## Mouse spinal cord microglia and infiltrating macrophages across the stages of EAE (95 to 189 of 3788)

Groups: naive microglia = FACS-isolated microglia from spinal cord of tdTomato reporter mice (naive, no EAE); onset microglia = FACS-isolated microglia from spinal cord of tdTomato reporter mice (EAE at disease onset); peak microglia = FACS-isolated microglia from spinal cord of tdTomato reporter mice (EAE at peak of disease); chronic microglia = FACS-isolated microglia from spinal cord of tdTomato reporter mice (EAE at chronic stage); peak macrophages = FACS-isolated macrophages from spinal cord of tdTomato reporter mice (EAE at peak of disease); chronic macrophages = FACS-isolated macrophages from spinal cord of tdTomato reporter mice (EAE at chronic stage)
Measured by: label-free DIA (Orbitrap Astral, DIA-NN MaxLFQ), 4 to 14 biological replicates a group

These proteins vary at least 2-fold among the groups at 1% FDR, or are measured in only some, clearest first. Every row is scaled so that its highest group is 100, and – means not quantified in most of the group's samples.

symbol,description,naive microglia,onset microglia,peak microglia,chronic microglia,peak macrophages,chronic macrophages
Pon3,Serum paraoxonase/lactonase 3,93,92,69,100,13,17
S100a11,Protein S100-A11,9,8,10,3,64,100
Cyfip2,Cytoplasmic FMR1-interacting protein 2,10,14,16,11,57,100
Lap3,Cytosol aminopeptidase,39,43,85,100,19,15
Cpne2,Copine-2,17,12,21,13,81,100
Acot7,Cytosolic acyl coenzyme A thioester hydrolase,11,11,19,14,52,100
Dst,Dystonin,100,93,66,68,13,17
Lgals3,Galectin-3,3,4,26,24,100,47
Arhgap5,Rho GTPase-activating protein 5,100,88,57,72,17,23
Mpo,Myeloperoxidase,3,5,18,5,100,72
Hcar2,Hydroxycarboxylic acid receptor 2,7,15,89,100,30,17
Anxa3,Annexin A3,100,94,54,80,18,12
Arhgap15,Rho GTPase-activating protein 15,17,16,27,26,65,100
Septin9,Septin-9,14,13,36,24,100,100
Agpat4,1-acyl-sn-glycerol-3-phosphate acyltransferase delta,15,12,17,14,100,89
Pde3b,"cGMP-inhibited 3',5'-cyclic phosphodiesterase 3B",100,83,40,50,13,14
Ophn1,Oligophrenin-1,100,95,91,71,14,18
Gbp2,Guanylate-binding protein 2,8,11,100,69,95,74
Engase,Cytosolic endo-beta-N-acetylglucosaminidase,95,100,28,53,13,19
Cnrip1,CB1 cannabinoid receptor-interacting protein 1,100,95,54,78,7,–
Card11,Caspase recruitment domain-containing protein 11,–,–,9,7,21,100
Tubb2a,Tubulin beta-2A chain,100,98,34,27,7,12
Cd44,CD44 antigen,11,10,27,10,100,80
Rftn1,Raftlin,12,8,16,16,100,86
Mcemp1,Mast cell-expressed membrane protein 1,–,–,14,8,87,100
Marcksl1,MARCKS-related protein,9,7,13,12,100,48
Pirb,Paired immunoglobulin-like receptor B,–,–,19,8,100,88
Scamp5,Secretory carrier-associated membrane protein 5,100,93,58,90,6,11
Serpine2,Glia-derived nexin,96,100,21,29,5,6
Asph,Aspartyl/asparaginyl beta-hydroxylase,91,97,62,100,16,18
Gbp5,Guanylate-binding protein 5,7,7,77,22,100,41
S100a6,Protein S100-A6,–,–,19,4,100,88
Lrrc8c,Volume-regulated anion channel subunit LRRC8C,10,11,19,12,100,84
Ganc,Neutral alpha-glucosidase C,96,100,25,51,12,18
Arsb,Arylsulfatase B,100,81,59,85,13,12
Slfn1,Schlafen family member 1,–,–,19,6,100,56
Slk,STE20-like serine/threonine-protein kinase,19,20,24,17,64,100
Papss2,Bifunctional 3'-phosphoadenosine 5'-phosphosulfate synthase 2,12,10,15,12,100,93
Abca9,ATP-binding cassette sub-family A member 9,100,95,29,48,7,14
Alox5,Polyunsaturated fatty acid 5-lipoxygenase,100,99,31,39,4,12
Myof,Myoferlin,10,8,13,13,89,100
Capn2,Calpain-2 catalytic subunit,15,15,17,13,80,100
Myo1g,Unconventional myosin-Ig,15,15,19,18,72,100
Asah1,Acid ceramidase,100,79,29,50,11,14
Zyx,Zyxin,16,15,21,11,100,71
Sdf4,45 kDa calcium-binding protein,100,89,99,91,17,18
Cryba4,Beta-crystallin A4,95,100,72,75,–,6
Lyplal1,Lysophospholipase-like protein 1,51,59,52,100,9,–
B4galnt1,"Beta-1,4 N-acetylgalactosaminyltransferase 1",16,20,50,26,84,100
Kbtbd11,Kelch repeat and BTB domain-containing protein 11,11,11,13,10,69,100
Csad,Cysteine sulfinic acid decarboxylase,94,100,49,61,13,24
Slamf7,SLAM family member 7,–,7,10,10,47,100
Stx3,Syntaxin-3,10,–,17,9,57,100
Ifitm3,Interferon-induced transmembrane protein 3,9,8,41,12,88,100
Cx3cr1,CX3C chemokine receptor 1,86,100,50,85,11,–
Gramd4,GRAM domain-containing protein 4,21,16,17,14,78,100
Ehd1,EH domain-containing protein 1,10,8,35,22,100,68
Ly86,Lymphocyte antigen 86,40,39,57,100,15,13
Tapbp,Tapasin,16,20,76,72,100,94
Bin1,Myc box-dependent-interacting protein 1,91,83,100,100,21,16
Tlr3,Toll-like receptor 3,88,75,85,100,15,21
Clec2d,C-type lectin domain family 2 member D,12,13,35,25,93,100
Tjp1,Tight junction protein 1,100,94,53,49,3,9
Xdh,Xanthine dehydrogenase/oxidase,9,14,43,33,100,95
Ripk3,Receptor-interacting serine/threonine-protein kinase 3,12,10,25,14,100,64
Afdn,Afadin,16,23,14,14,55,100
Grk6,G protein-coupled receptor kinase 6,22,22,30,20,71,100
Stx11,Syntaxin-11,–,–,20,13,100,97
Gm12250,Interferon-gamma-inducible GTPase 10,11,13,87,33,100,65
Scrn3,Secernin-3,100,93,41,58,15,19
Slc16a3,Monocarboxylate transporter 4,6,6,21,14,100,28
Ppt1,Palmitoyl-protein thioesterase 1,73,80,43,100,14,12
Sparc,SPARC,100,86,64,61,5,–
Acod1,Cis-aconitate decarboxylase,4,5,29,11,100,39
Slc12a2,Solute carrier family 12 member 2,100,81,42,79,12,17
Cmas,N-acylneuraminate cytidylyltransferase,81,100,21,43,13,20
Nmes1,Normal mucosa of esophagus-specific gene 1 protein,4,–,8,4,100,25
H2-T23,"H-2 class I histocompatibility antigen, D-37 alpha chain",11,10,95,67,100,52
Stat1,Signal transducer and activator of transcription 1,12,15,94,62,100,82
Itgal,Integrin alpha-L,9,10,51,24,100,96
Cyp4f3,Cytochrome P450 4F3,11,12,48,38,98,100
Cx3cl1,Fractalkine,100,98,17,29,3,–
Vcl,Vinculin,17,18,11,10,89,100
Cryzl2,Quinone oxidoreductase-like protein 2,85,82,61,100,11,29
Tagln2,Transgelin-2,11,9,26,16,100,51
Syne3,Nesprin-3,–,–,17,9,100,81
Evi2b,Protein EVI2B,13,20,36,18,100,87
Flnb,Filamin-B,10,10,19,13,100,92
Palm,Paralemmin-1,18,16,17,10,100,88
Apaf1,Apoptotic protease-activating factor 1,20,21,29,30,86,100
Slfn5,Schlafen family member 5,11,12,45,28,100,75
Vav3,Guanine nucleotide exchange factor VAV3,16,–,18,9,82,100
Mecp2,Methyl-CpG-binding protein 2,78,100,16,30,13,11
Inf2,Inverted formin-2,14,15,24,18,100,68
Ckmt1,"Creatine kinase U-type, mitochondrial",90,78,100,98,20,15